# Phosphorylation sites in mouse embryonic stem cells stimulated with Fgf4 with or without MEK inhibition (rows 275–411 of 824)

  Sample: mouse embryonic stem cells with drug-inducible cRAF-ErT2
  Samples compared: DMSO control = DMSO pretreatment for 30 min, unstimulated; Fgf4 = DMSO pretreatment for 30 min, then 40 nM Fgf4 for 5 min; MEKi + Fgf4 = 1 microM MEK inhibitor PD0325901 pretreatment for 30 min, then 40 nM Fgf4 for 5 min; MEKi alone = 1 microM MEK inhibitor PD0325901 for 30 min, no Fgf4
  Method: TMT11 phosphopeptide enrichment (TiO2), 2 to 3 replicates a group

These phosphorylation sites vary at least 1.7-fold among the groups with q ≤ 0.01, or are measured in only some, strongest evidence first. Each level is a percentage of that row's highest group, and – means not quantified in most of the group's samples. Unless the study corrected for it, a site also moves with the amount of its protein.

{"symbol": "Epb41l2", "site": "T57", "accession": "O70318", "name": "Band 4.1-like protein 2", "DMSO control": 36, "Fgf4": 41, "MEKi + Fgf4": 49, "MEKi alone": 100}
{"symbol": "Kansl1", "site": "S268", "accession": "Q80TG1", "name": "KAT8 regulatory NSL complex subunit 1", "DMSO control": 100, "Fgf4": 65, "MEKi + Fgf4": 44, "MEKi alone": 46}
{"symbol": "Ddx20", "site": "S673", "accession": "Q9JJY4", "name": "Probable ATP-dependent RNA helicase DDX20", "DMSO control": 40, "Fgf4": 74, "MEKi + Fgf4": 100, "MEKi alone": 94}
{"symbol": "Srek1", "site": "T468", "accession": "Q8BZX4", "name": "Splicing regulatory glutamine/lysine-rich protein 1", "DMSO control": 42, "Fgf4": 68, "MEKi + Fgf4": 100, "MEKi alone": 86}
{"symbol": "Cald1", "site": "S728", "accession": "E9QA15", "name": "Caldesmon 1", "DMSO control": 41, "Fgf4": 72, "MEKi + Fgf4": 100, "MEKi alone": 96}
{"symbol": "Bptf", "site": "S607", "accession": "A2A654", "name": "Bromodomain PHD finger transcription factor", "DMSO control": 44, "Fgf4": 75, "MEKi + Fgf4": 100, "MEKi alone": 99}
{"symbol": "Purb", "site": "S8", "accession": "O35295", "name": "Transcriptional regulator protein Pur-beta", "DMSO control": 33, "Fgf4": 47, "MEKi + Fgf4": 51, "MEKi alone": 100}
{"symbol": "Pacs1", "site": "T502", "accession": "Q8K212", "name": "Phosphofurin acidic cluster sorting protein 1", "DMSO control": 49, "Fgf4": 74, "MEKi + Fgf4": 100, "MEKi alone": 95}
{"symbol": "Mphosph10", "site": "S277", "accession": "Q810V0", "name": "U3 small nucleolar ribonucleoprotein protein MPP10", "DMSO control": 100, "Fgf4": 69, "MEKi + Fgf4": 44, "MEKi alone": 60}
{"symbol": "Zc3h13", "site": "S1295", "accession": "E9Q784", "name": "Zinc finger CCCH domain-containing protein 13", "DMSO control": 41, "Fgf4": 58, "MEKi + Fgf4": 100, "MEKi alone": 62}
{"symbol": "ARPP19", "site": "T22", "accession": "P56211", "name": "cAMP-regulated phosphoprotein 19", "DMSO control": 33, "Fgf4": 77, "MEKi + Fgf4": 94, "MEKi alone": 100}
{"symbol": "RPS6", "site": "S247", "accession": "P62753", "name": "Small ribosomal subunit protein eS6", "DMSO control": 53, "Fgf4": 73, "MEKi + Fgf4": 100, "MEKi alone": 85}
{"symbol": "Hnrnpc", "site": "S268", "accession": "Q9Z204", "name": "Heterogeneous nuclear ribonucleoproteins C1/C2", "DMSO control": 100, "Fgf4": 69, "MEKi + Fgf4": 47, "MEKi alone": 61}
{"symbol": "Mki67", "site": "T1664", "accession": "E9PVX6", "name": "Proliferation marker protein Ki-67", "DMSO control": 47, "Fgf4": 100, "MEKi + Fgf4": 39, "MEKi alone": 43}
{"symbol": "Hdgf", "site": "S133", "accession": "P51859", "name": "Hepatoma-derived growth factor", "DMSO control": 41, "Fgf4": 55, "MEKi + Fgf4": 100, "MEKi alone": 64}
{"symbol": "Cdk12", "site": "T57", "accession": "Q14AX6", "name": "Cyclin-dependent kinase 12", "DMSO control": 100, "Fgf4": 66, "MEKi + Fgf4": 45, "MEKi alone": 54}
{"symbol": "Incenp", "site": "S273", "accession": "Q9WU62", "name": "Inner centromere protein", "DMSO control": 100, "Fgf4": 55, "MEKi + Fgf4": 41, "MEKi alone": 38}
{"symbol": "Gtse1", "site": "S726", "accession": "Q8R080", "name": "G2 and S phase-expressed protein 1", "DMSO control": 100, "Fgf4": 91, "MEKi + Fgf4": 52, "MEKi alone": 73}
{"symbol": "Znf318", "site": "S1445", "accession": "Q99PP2", "name": "Zinc finger protein 318", "DMSO control": 41, "Fgf4": 78, "MEKi + Fgf4": 100, "MEKi alone": 100}
{"symbol": "Epha2", "site": "S898", "accession": "Q03145", "name": "Ephrin type-A receptor 2", "DMSO control": 85, "Fgf4": 100, "MEKi + Fgf4": 45, "MEKi alone": 48}
{"symbol": "Kmt2c", "site": "S2810", "accession": "Q8BRH4", "name": "Histone-lysine N-methyltransferase 2C", "DMSO control": 100, "Fgf4": 88, "MEKi + Fgf4": 47, "MEKi alone": 55}
{"symbol": "HNRNPC", "site": "S162", "accession": "P07910", "name": "Heterogeneous nuclear ribonucleoproteins C1/C2", "DMSO control": 49, "Fgf4": 68, "MEKi + Fgf4": 100, "MEKi alone": 68}
{"symbol": "Sec63", "site": "S593 and/or S597", "accession": "Q8VHE0", "name": "Translocation protein SEC63 homolog", "DMSO control": 100, "Fgf4": 55, "MEKi + Fgf4": 41, "MEKi alone": 53}
{"symbol": "Bms1", "site": "S646", "accession": "Q6PGF5", "name": "BMS1 homolog, ribosome assembly protein (Yeast)", "DMSO control": 100, "Fgf4": 63, "MEKi + Fgf4": 45, "MEKi alone": 45}
{"symbol": "RPL19", "site": "S189", "accession": "P84098", "name": "Large ribosomal subunit protein eL19", "DMSO control": 43, "Fgf4": 70, "MEKi + Fgf4": 100, "MEKi alone": 84}
{"symbol": "Palm3", "site": "S87", "accession": "A2TJV2", "name": "Paralemmin-3", "DMSO control": 100, "Fgf4": 65, "MEKi + Fgf4": 43, "MEKi alone": 50}
{"symbol": "Zc3h13", "site": "T1123", "accession": "E9Q784", "name": "Zinc finger CCCH domain-containing protein 13", "DMSO control": 100, "Fgf4": 63, "MEKi + Fgf4": 41, "MEKi alone": 49}
{"symbol": "Mrtfa", "site": "T488 and/or S492", "accession": "Q8K4J6", "name": "Myocardin-related transcription factor A", "DMSO control": 100, "Fgf4": 63, "MEKi + Fgf4": 47, "MEKi alone": 56}
{"symbol": "Kmt2a", "site": "S163", "accession": "P55200", "name": "Histone-lysine N-methyltransferase 2A", "DMSO control": 100, "Fgf4": 59, "MEKi + Fgf4": 48, "MEKi alone": 43}
{"symbol": "Api5", "site": "S469", "accession": "O35841", "name": "Apoptosis inhibitor 5", "DMSO control": 37, "Fgf4": 71, "MEKi + Fgf4": 100, "MEKi alone": 77}
{"symbol": "Sec16a", "site": "S2101", "accession": "E9QAT4", "name": "Protein transport protein Sec16A", "DMSO control": 100, "Fgf4": 71, "MEKi + Fgf4": 44, "MEKi alone": 44}
{"symbol": "Sfr1", "site": "S118", "accession": "Q8BP27", "name": "Swi5-dependent recombination DNA repair protein 1 homolog", "DMSO control": 100, "Fgf4": 60, "MEKi + Fgf4": 39, "MEKi alone": 50}
{"symbol": "Pikfyve", "site": "T1441", "accession": "Q9Z1T6", "name": "1-phosphatidylinositol 3-phosphate 5-kinase", "DMSO control": 100, "Fgf4": 67, "MEKi + Fgf4": 41, "MEKi alone": 49}
{"symbol": "ATRX", "site": "T87", "accession": "P46100", "name": "Transcriptional regulator ATRX", "DMSO control": 66, "Fgf4": 100, "MEKi + Fgf4": 58, "MEKi alone": 55}
{"symbol": "Ankrd11", "site": "S1777", "accession": "E9Q4F7", "name": "Ankyrin repeat domain-containing protein 11", "DMSO control": 65, "Fgf4": 100, "MEKi + Fgf4": 62, "MEKi alone": 50}
{"symbol": "Abcf1", "site": "S138", "accession": "Q6P542", "name": "ATP-binding cassette sub-family F member 1", "DMSO control": 100, "Fgf4": 59, "MEKi + Fgf4": 41, "MEKi alone": 45}
{"symbol": "OXR1", "site": "S201", "accession": "Q8N573", "name": "Oxidation resistance protein 1", "DMSO control": 72, "Fgf4": 100, "MEKi + Fgf4": 48, "MEKi alone": 53}
{"symbol": "Otud4", "site": "S895", "accession": "B2RRE7", "name": "OTU domain-containing protein 4", "DMSO control": 100, "Fgf4": 69, "MEKi + Fgf4": 44, "MEKi alone": 53}
{"symbol": "Fam169a", "site": "T446 and/or S447", "accession": "Q5XG69", "name": "Soluble lamin-associated protein of 75 kDa", "DMSO control": 100, "Fgf4": 68, "MEKi + Fgf4": 42, "MEKi alone": 50}
{"symbol": "Mical3", "site": "S1404", "accession": "Q8CJ19", "name": "[F-actin]-monooxygenase MICAL3", "DMSO control": 44, "Fgf4": 70, "MEKi + Fgf4": 100, "MEKi alone": 79}
{"symbol": "Slc9a1", "site": "S707", "accession": "Q61165", "name": "Sodium/hydrogen exchanger 1", "DMSO control": 70, "Fgf4": 100, "MEKi + Fgf4": 53, "MEKi alone": 46}
{"symbol": "Cap1", "site": "S307", "accession": "P40124", "name": "Adenylyl cyclase-associated protein 1", "DMSO control": 100, "Fgf4": 59, "MEKi + Fgf4": 40, "MEKi alone": 47}
{"symbol": "Tacc2", "site": "T521", "accession": "Q9JJG0", "name": "Transforming acidic coiled-coil-containing protein 2", "DMSO control": 73, "Fgf4": 100, "MEKi + Fgf4": 52, "MEKi alone": 61}
{"symbol": "Ube4b", "site": "S84", "accession": "Q9ES00", "name": "Ubiquitin conjugation factor E4 B", "DMSO control": 44, "Fgf4": 51, "MEKi + Fgf4": 100, "MEKi alone": 76}
{"symbol": "Kmt2a", "site": "S159", "accession": "P55200", "name": "Histone-lysine N-methyltransferase 2A", "DMSO control": 100, "Fgf4": 64, "MEKi + Fgf4": 56, "MEKi alone": 47}
{"symbol": "Srpk1", "site": "S311", "accession": "O70551", "name": "SRSF protein kinase 1", "DMSO control": 100, "Fgf4": 57, "MEKi + Fgf4": 42, "MEKi alone": 51}
{"symbol": "Kdm3b", "site": "S557", "accession": "Q6ZPY7", "name": "Lysine-specific demethylase 3B", "DMSO control": 64, "Fgf4": 100, "MEKi + Fgf4": 94, "MEKi alone": 46}
{"symbol": "Iws1", "site": "S667", "accession": "Q8C1D8", "name": "Protein IWS1 homolog", "DMSO control": 72, "Fgf4": 100, "MEKi + Fgf4": 57, "MEKi alone": 51}
{"symbol": "Arfgap2", "site": "S239", "accession": "Q99K28", "name": "ADP-ribosylation factor GTPase-activating protein 2", "DMSO control": 37, "Fgf4": 41, "MEKi + Fgf4": 48, "MEKi alone": 100}
{"symbol": "Phf23", "site": "S124", "accession": "Q8BSN5", "name": "PHD finger protein 23", "DMSO control": 64, "Fgf4": 100, "MEKi + Fgf4": 51, "MEKi alone": 54}
{"symbol": "Atxn2l", "site": "S605", "accession": "Q7TQH0", "name": "Ataxin-2-like protein", "DMSO control": 100, "Fgf4": 49, "MEKi + Fgf4": 43, "MEKi alone": 43}
{"symbol": "Rabl6", "site": "S637 and/or S638", "accession": "Q5U3K5", "name": "Rab-like protein 6", "DMSO control": 100, "Fgf4": 65, "MEKi + Fgf4": 41, "MEKi alone": 50}
{"symbol": "Slc20a2", "site": "S367", "accession": "Q80UP8", "name": "Sodium-dependent phosphate transporter 2", "DMSO control": 100, "Fgf4": 47, "MEKi + Fgf4": 45, "MEKi alone": 49}
{"symbol": "Ehmt1", "site": "S433", "accession": "Q5DW34", "name": "Histone-lysine N-methyltransferase EHMT1", "DMSO control": 100, "Fgf4": 64, "MEKi + Fgf4": 39, "MEKi alone": 55}
{"symbol": "Bbx", "site": "S679", "accession": "Q8VBW5", "name": "HMG box transcription factor BBX", "DMSO control": 100, "Fgf4": 71, "MEKi + Fgf4": 47, "MEKi alone": 61}
{"symbol": "Thrap3", "site": "S507", "accession": "Q569Z6", "name": "Thyroid hormone receptor-associated protein 3", "DMSO control": 42, "Fgf4": 64, "MEKi + Fgf4": 100, "MEKi alone": 65}
{"symbol": "Prr12", "site": "S911", "accession": "E9PYL2", "name": "Proline-rich protein 12", "DMSO control": 100, "Fgf4": 55, "MEKi + Fgf4": 42, "MEKi alone": 52}
{"symbol": "Ncor1", "site": "S2116", "accession": "Q60974", "name": "Nuclear receptor corepressor 1", "DMSO control": 36, "Fgf4": 80, "MEKi + Fgf4": 100, "MEKi alone": 77}
{"symbol": "Lrch2", "site": "S529", "accession": "Q3UMG5", "name": "Leucine-rich repeat and calponin homology domain-containing protein 2", "DMSO control": 70, "Fgf4": 100, "MEKi + Fgf4": 52, "MEKi alone": 61}
{"symbol": "Smarcc1", "site": "T397", "accession": "P97496", "name": "SWI/SNF complex subunit SMARCC1", "DMSO control": 53, "Fgf4": 65, "MEKi + Fgf4": 95, "MEKi alone": 100}
{"symbol": "Setd1a", "site": "S1178", "accession": "E9PYH6", "name": "Histone-lysine N-methyltransferase SETD1A", "DMSO control": 56, "Fgf4": 100, "MEKi + Fgf4": 46, "MEKi alone": 50}
{"symbol": "Adam17", "site": "S788", "accession": "Q9Z0F8", "name": "Disintegrin and metalloproteinase domain-containing protein 17", "DMSO control": 57, "Fgf4": 100, "MEKi + Fgf4": 55, "MEKi alone": 52}
{"symbol": "Hirip3", "site": "S238", "accession": "Q8BLH7", "name": "HIRA-interacting protein 3", "DMSO control": 41, "Fgf4": 72, "MEKi + Fgf4": 100, "MEKi alone": 75}
{"symbol": "ARPP19", "site": "S2", "accession": "P56211", "name": "cAMP-regulated phosphoprotein 19", "DMSO control": 41, "Fgf4": 85, "MEKi + Fgf4": 100, "MEKi alone": 96}
{"symbol": "Pdap1", "site": "S57", "accession": "Q3UHX2", "name": "28 kDa heat- and acid-stable phosphoprotein", "DMSO control": 39, "Fgf4": 75, "MEKi + Fgf4": 100, "MEKi alone": 78}
{"symbol": "Kdm2b", "site": "S948 and/or S952", "accession": "Q6P1G2", "name": "Lysine-specific demethylase 2B", "DMSO control": 100, "Fgf4": 71, "MEKi + Fgf4": 43, "MEKi alone": 51}
{"symbol": "Usp5", "site": "S783", "accession": "P56399", "name": "Ubiquitin carboxyl-terminal hydrolase 5", "DMSO control": 100, "Fgf4": 60, "MEKi + Fgf4": 48, "MEKi alone": 53}
{"symbol": "Atxn2l", "site": "S109", "accession": "Q7TQH0", "name": "Ataxin-2-like protein", "DMSO control": 42, "Fgf4": 58, "MEKi + Fgf4": 100, "MEKi alone": 72}
{"symbol": "Plekha7", "site": "S480", "accession": "Q3UIL6", "name": "Pleckstrin homology domain-containing family A member 7", "DMSO control": 60, "Fgf4": 100, "MEKi + Fgf4": 55, "MEKi alone": 57}
{"symbol": "Tcea3", "site": "S139", "accession": "P23881", "name": "Transcription elongation factor A protein 3", "DMSO control": 41, "Fgf4": 62, "MEKi + Fgf4": 100, "MEKi alone": 89}
{"symbol": "Eif3c", "site": "S166", "accession": "Q8R1B4", "name": "Eukaryotic translation initiation factor 3 subunit C", "DMSO control": 100, "Fgf4": 64, "MEKi + Fgf4": 44, "MEKi alone": 55}
{"symbol": "Depdc1a", "site": "S561", "accession": "Q8CIG0", "name": "DEP domain-containing protein 1A", "DMSO control": 100, "Fgf4": 68, "MEKi + Fgf4": 46, "MEKi alone": 50}
{"symbol": "Akap12", "site": "T272", "accession": "Q9WTQ5", "name": "A-kinase anchor protein 12", "DMSO control": 90, "Fgf4": 100, "MEKi + Fgf4": 48, "MEKi alone": 55}
{"symbol": "ARHGDIA", "site": "S34", "accession": "P52565", "name": "Rho GDP-dissociation inhibitor 1", "DMSO control": 100, "Fgf4": 69, "MEKi + Fgf4": 45, "MEKi alone": 63}
{"symbol": "Gigyf2", "site": "S161", "accession": "Q6Y7W8", "name": "GRB10-interacting GYF protein 2", "DMSO control": 72, "Fgf4": 100, "MEKi + Fgf4": 61, "MEKi alone": 47}
{"symbol": "Casp8ap2", "site": "S1360", "accession": "Q9WUF3", "name": "CASP8-associated protein 2", "DMSO control": 65, "Fgf4": 100, "MEKi + Fgf4": 77, "MEKi alone": 41}
{"symbol": "Srrm2", "site": "S2618", "accession": "Q8BTI8", "name": "Serine/arginine repetitive matrix protein 2", "DMSO control": 100, "Fgf4": 63, "MEKi + Fgf4": 45, "MEKi alone": 46}
{"symbol": "Enah", "site": "T696", "accession": "Q03173", "name": "Protein enabled homolog", "DMSO control": 56, "Fgf4": 56, "MEKi + Fgf4": 57, "MEKi alone": 100}
{"symbol": "Rfc1", "site": "T504", "accession": "P35601", "name": "Replication factor C subunit 1", "DMSO control": 100, "Fgf4": 57, "MEKi + Fgf4": 42, "MEKi alone": 54}
{"symbol": "Arid4a", "site": "S545", "accession": "F8VPQ2", "name": "AT-rich interactive domain-containing protein 4A", "DMSO control": 100, "Fgf4": 60, "MEKi + Fgf4": 45, "MEKi alone": 44}
{"symbol": "Nasp", "site": "S127", "accession": "Q99MD9", "name": "Nuclear autoantigenic sperm protein", "DMSO control": 100, "Fgf4": 68, "MEKi + Fgf4": 47, "MEKi alone": 59}
{"symbol": "Znf532", "site": "S875", "accession": "Q6NXK2", "name": "Zinc finger protein 532", "DMSO control": 41, "Fgf4": 68, "MEKi + Fgf4": 100, "MEKi alone": 82}
{"symbol": "Bnip2", "site": "T116", "accession": "O54940", "name": "BCL2/adenovirus E1B 19 kDa protein-interacting protein 2", "DMSO control": 75, "Fgf4": 100, "MEKi + Fgf4": 77, "MEKi alone": 49}
{"symbol": "Luc7l3", "site": "T238", "accession": "Q5SUF2", "name": "Luc7-like protein 3", "DMSO control": 100, "Fgf4": 50, "MEKi + Fgf4": 39, "MEKi alone": 39}
{"symbol": "Eif3c", "site": "S907", "accession": "Q8R1B4", "name": "Eukaryotic translation initiation factor 3 subunit C", "DMSO control": 51, "Fgf4": 100, "MEKi + Fgf4": 64, "MEKi alone": 60}
{"symbol": "Rpp30", "site": "S251", "accession": "O88796", "name": "Ribonuclease P protein subunit p30", "DMSO control": 86, "Fgf4": 100, "MEKi + Fgf4": 56, "MEKi alone": 54}
{"symbol": "Ap3d1", "site": "S688", "accession": "O54774", "name": "AP-3 complex subunit delta-1", "DMSO control": 43, "Fgf4": 48, "MEKi + Fgf4": 100, "MEKi alone": 71}
{"symbol": "Hnrnpul2", "site": "S159", "accession": "Q00PI9", "name": "Heterogeneous nuclear ribonucleoprotein U-like protein 2", "DMSO control": 100, "Fgf4": 59, "MEKi + Fgf4": 43, "MEKi alone": 49}
{"symbol": "Eif4b", "site": "S445", "accession": "Q8BGD9", "name": "Eukaryotic translation initiation factor 4B", "DMSO control": 100, "Fgf4": 62, "MEKi + Fgf4": 43, "MEKi alone": 48}
{"symbol": "Ddx20", "site": "T681", "accession": "Q9JJY4", "name": "Probable ATP-dependent RNA helicase DDX20", "DMSO control": 41, "Fgf4": 78, "MEKi + Fgf4": 100, "MEKi alone": 97}
{"symbol": "Bclaf1", "site": "T256", "accession": "Q8K019", "name": "Bcl-2-associated transcription factor 1", "DMSO control": 100, "Fgf4": 73, "MEKi + Fgf4": 44, "MEKi alone": 46}
{"symbol": "Prp4k", "site": "S292 and/or S294", "accession": "Q61136", "name": "Serine/threonine-protein kinase PRP4 homolog", "DMSO control": 100, "Fgf4": 72, "MEKi + Fgf4": 52, "MEKi alone": 46}
{"symbol": "Clint1", "site": "S307", "accession": "Q99KN9", "name": "Clathrin interactor 1", "DMSO control": 100, "Fgf4": 55, "MEKi + Fgf4": 44, "MEKi alone": 46}
{"symbol": "Fbxo38", "site": "S624", "accession": "Q8BMI0", "name": "F-box only protein 38", "DMSO control": 63, "Fgf4": 100, "MEKi + Fgf4": 48, "MEKi alone": 44}
{"symbol": "Acin1", "site": "S655", "accession": "Q9JIX8", "name": "Apoptotic chromatin condensation inducer in the nucleus", "DMSO control": 100, "Fgf4": 71, "MEKi + Fgf4": 46, "MEKi alone": 65}
{"symbol": "Gigyf1", "site": "S228", "accession": "Q99MR1", "name": "GRB10-interacting GYF protein 1", "DMSO control": 81, "Fgf4": 51, "MEKi + Fgf4": 100, "MEKi alone": 81}
{"symbol": "Rybp", "site": "S99", "accession": "Q8CCI5", "name": "RING1 and YY1-binding protein", "DMSO control": 49, "Fgf4": 77, "MEKi + Fgf4": 100, "MEKi alone": 90}
{"symbol": "Arvcf", "site": "T351", "accession": "P98203", "name": "Splicing regulator ARVCF", "DMSO control": 100, "Fgf4": 59, "MEKi + Fgf4": 45, "MEKi alone": 55}
{"symbol": "Gab1", "site": "S266", "accession": "Q9QYY0", "name": "GRB2-associated-binding protein 1", "DMSO control": 43, "Fgf4": 53, "MEKi + Fgf4": 100, "MEKi alone": 73}
{"symbol": "Setd1a", "site": "S1176", "accession": "E9PYH6", "name": "Histone-lysine N-methyltransferase SETD1A", "DMSO control": 68, "Fgf4": 100, "MEKi + Fgf4": 50, "MEKi alone": 57}
{"symbol": "Casp8ap2", "site": "S952", "accession": "Q9WUF3", "name": "CASP8-associated protein 2", "DMSO control": 49, "Fgf4": 73, "MEKi + Fgf4": 100, "MEKi alone": 90}
{"symbol": "Irf2bpl", "site": "S195", "accession": "Q8K3X4", "name": "Probable E3 ubiquitin-protein ligase IRF2BPL", "DMSO control": 100, "Fgf4": 65, "MEKi + Fgf4": 42, "MEKi alone": 57}
{"symbol": "Arid4a", "site": "T1148", "accession": "F8VPQ2", "name": "AT-rich interactive domain-containing protein 4A", "DMSO control": 100, "Fgf4": 63, "MEKi + Fgf4": 43, "MEKi alone": 53}
{"symbol": "Sh3bp1", "site": "S677", "accession": "P55194", "name": "SH3 domain-binding protein 1", "DMSO control": 56, "Fgf4": 100, "MEKi + Fgf4": 51, "MEKi alone": 47}
{"symbol": "Apc", "site": "S2063", "accession": "Q61315", "name": "Adenomatous polyposis coli protein", "DMSO control": 81, "Fgf4": 51, "MEKi + Fgf4": 100, "MEKi alone": 100}
{"symbol": "DLC1", "site": "S1254", "accession": "Q96QB1", "name": "Rho GTPase-activating protein 7", "DMSO control": 57, "Fgf4": 81, "MEKi + Fgf4": 100, "MEKi alone": 79}
{"symbol": "Fam83h", "site": "S904", "accession": "Q148V8", "name": "Protein FAM83H", "DMSO control": 100, "Fgf4": 60, "MEKi + Fgf4": 45, "MEKi alone": 55}
{"symbol": "Wee1", "site": "S127", "accession": "P47810", "name": "Wee1-like protein kinase", "DMSO control": 100, "Fgf4": 70, "MEKi + Fgf4": 50, "MEKi alone": 52}
{"symbol": "Thrap3", "site": "S802", "accession": "Q569Z6", "name": "Thyroid hormone receptor-associated protein 3", "DMSO control": 100, "Fgf4": 56, "MEKi + Fgf4": 52, "MEKi alone": 58}
{"symbol": "Nasp", "site": "T463", "accession": "Q99MD9", "name": "Nuclear autoantigenic sperm protein", "DMSO control": 100, "Fgf4": 69, "MEKi + Fgf4": 46, "MEKi alone": 56}
{"symbol": "Ahctf1", "site": "T1947", "accession": "Q8CJF7", "name": "Protein ELYS", "DMSO control": 100, "Fgf4": 77, "MEKi + Fgf4": 43, "MEKi alone": 69}
{"symbol": "Ehbp1", "site": "S1061", "accession": "Q69ZW3", "name": "EH domain-binding protein 1", "DMSO control": 71, "Fgf4": 100, "MEKi + Fgf4": 63, "MEKi alone": 56}
{"symbol": "Hivep1", "site": "S774", "accession": "Q03172", "name": "Zinc finger protein 40", "DMSO control": 80, "Fgf4": 52, "MEKi + Fgf4": 100, "MEKi alone": 94}
{"symbol": "Gmnn", "site": "S19", "accession": "O88513", "name": "Geminin", "DMSO control": 51, "Fgf4": 75, "MEKi + Fgf4": 100, "MEKi alone": 91}
{"symbol": "Iws1", "site": "S261", "accession": "Q8C1D8", "name": "Protein IWS1 homolog", "DMSO control": 100, "Fgf4": 69, "MEKi + Fgf4": 47, "MEKi alone": 57}
{"symbol": "RAB1A", "site": "T195", "accession": "P62820", "name": "Ras-related protein Rab-1A", "DMSO control": 100, "Fgf4": 60, "MEKi + Fgf4": 45, "MEKi alone": 48}
{"symbol": "Osbp", "site": "S242", "accession": "Q3B7Z2", "name": "Oxysterol-binding protein 1", "DMSO control": 40, "Fgf4": 73, "MEKi + Fgf4": 100, "MEKi alone": 94}
{"symbol": "Scaf11", "site": "S859", "accession": "E9PZM7", "name": "SR-related CTD-associated factor 11", "DMSO control": 100, "Fgf4": 67, "MEKi + Fgf4": 58, "MEKi alone": 46}
{"symbol": "Prcc", "site": "S267", "accession": "Q9EQC8", "name": "Papillary Renal Cell carcinoma (Translocation-associated)", "DMSO control": 100, "Fgf4": 78, "MEKi + Fgf4": 54, "MEKi alone": 62}
{"symbol": "Rsf1", "site": "S232", "accession": "E9PWW9", "name": "Remodeling and spacing factor 1", "DMSO control": 100, "Fgf4": 68, "MEKi + Fgf4": 46, "MEKi alone": 61}
{"symbol": "Set", "site": "S28", "accession": "Q9EQU5", "name": "Protein SET", "DMSO control": 40, "Fgf4": 68, "MEKi + Fgf4": 100, "MEKi alone": 88}
{"symbol": "Ranbp3", "site": "S32", "accession": "Q9CT10", "name": "Ran-binding protein 3", "DMSO control": 51, "Fgf4": 73, "MEKi + Fgf4": 100, "MEKi alone": 91}
{"symbol": "Hectd1", "site": "S633", "accession": "Q69ZR2", "name": "E3 ubiquitin-protein ligase HECTD1", "DMSO control": 100, "Fgf4": 63, "MEKi + Fgf4": 46, "MEKi alone": 60}
{"symbol": "Atrx", "site": "S1075", "accession": "Q61687", "name": "Transcriptional regulator ATRX", "DMSO control": 100, "Fgf4": 66, "MEKi + Fgf4": 45, "MEKi alone": 51}
{"symbol": "Smarca5", "site": "S136", "accession": "Q91ZW3", "name": "SWI/SNF-related matrix-associated actin-dependent regulator of chromatin subfamily A member 5", "DMSO control": 64, "Fgf4": 100, "MEKi + Fgf4": 55, "MEKi alone": 55}
{"symbol": "Knop1", "site": "T314", "accession": "Q9Z2Q2", "name": "Lysine-rich nucleolar protein 1", "DMSO control": 100, "Fgf4": 72, "MEKi + Fgf4": 50, "MEKi alone": 63}
{"symbol": "Rtn4", "site": "S836", "accession": "Q99P72", "name": "Reticulon-4", "DMSO control": 44, "Fgf4": 71, "MEKi + Fgf4": 100, "MEKi alone": 83}
{"symbol": "Ddx20", "site": "S678", "accession": "Q9JJY4", "name": "Probable ATP-dependent RNA helicase DDX20", "DMSO control": 42, "Fgf4": 78, "MEKi + Fgf4": 100, "MEKi alone": 97}
{"symbol": "Abca16", "site": "Y188 and/or Y196", "accession": "E9PWJ7", "name": "ATP-binding cassette, sub-family A member 16", "DMSO control": 100, "Fgf4": 78, "MEKi + Fgf4": 48, "MEKi alone": 62}
{"symbol": "Usp48", "site": "S905", "accession": "Q3V0C5", "name": "Ubiquitin carboxyl-terminal hydrolase 48", "DMSO control": 100, "Fgf4": 60, "MEKi + Fgf4": 43, "MEKi alone": 49}
{"symbol": "Usp48", "site": "S904", "accession": "Q3V0C5", "name": "Ubiquitin carboxyl-terminal hydrolase 48", "DMSO control": 100, "Fgf4": 60, "MEKi + Fgf4": 43, "MEKi alone": 50}
{"symbol": "Nap1l1", "site": "S10", "accession": "P28656", "name": "Nucleosome assembly protein 1-like 1", "DMSO control": 100, "Fgf4": 72, "MEKi + Fgf4": 53, "MEKi alone": 63}
{"symbol": "Hnrnpc", "site": "S306", "accession": "Q9Z204", "name": "Heterogeneous nuclear ribonucleoproteins C1/C2", "DMSO control": 100, "Fgf4": 69, "MEKi + Fgf4": 48, "MEKi alone": 69}
{"symbol": "Iws1", "site": "S277", "accession": "Q8C1D8", "name": "Protein IWS1 homolog", "DMSO control": 100, "Fgf4": 56, "MEKi + Fgf4": 38, "MEKi alone": 51}
{"symbol": "Dnmt3l", "site": "S41", "accession": "Q9CWR8", "name": "DNA (cytosine-5)-methyltransferase 3-like", "DMSO control": 44, "Fgf4": 79, "MEKi + Fgf4": 100, "MEKi alone": 88}
{"symbol": "Arid4a", "site": "S793", "accession": "F8VPQ2", "name": "AT-rich interactive domain-containing protein 4A", "DMSO control": 45, "Fgf4": 68, "MEKi + Fgf4": 100, "MEKi alone": 92}
{"symbol": "CASP8AP2", "site": "S1537", "accession": "Q9UKL3", "name": "CASP8-associated protein 2", "DMSO control": 65, "Fgf4": 100, "MEKi + Fgf4": 94, "MEKi alone": 45}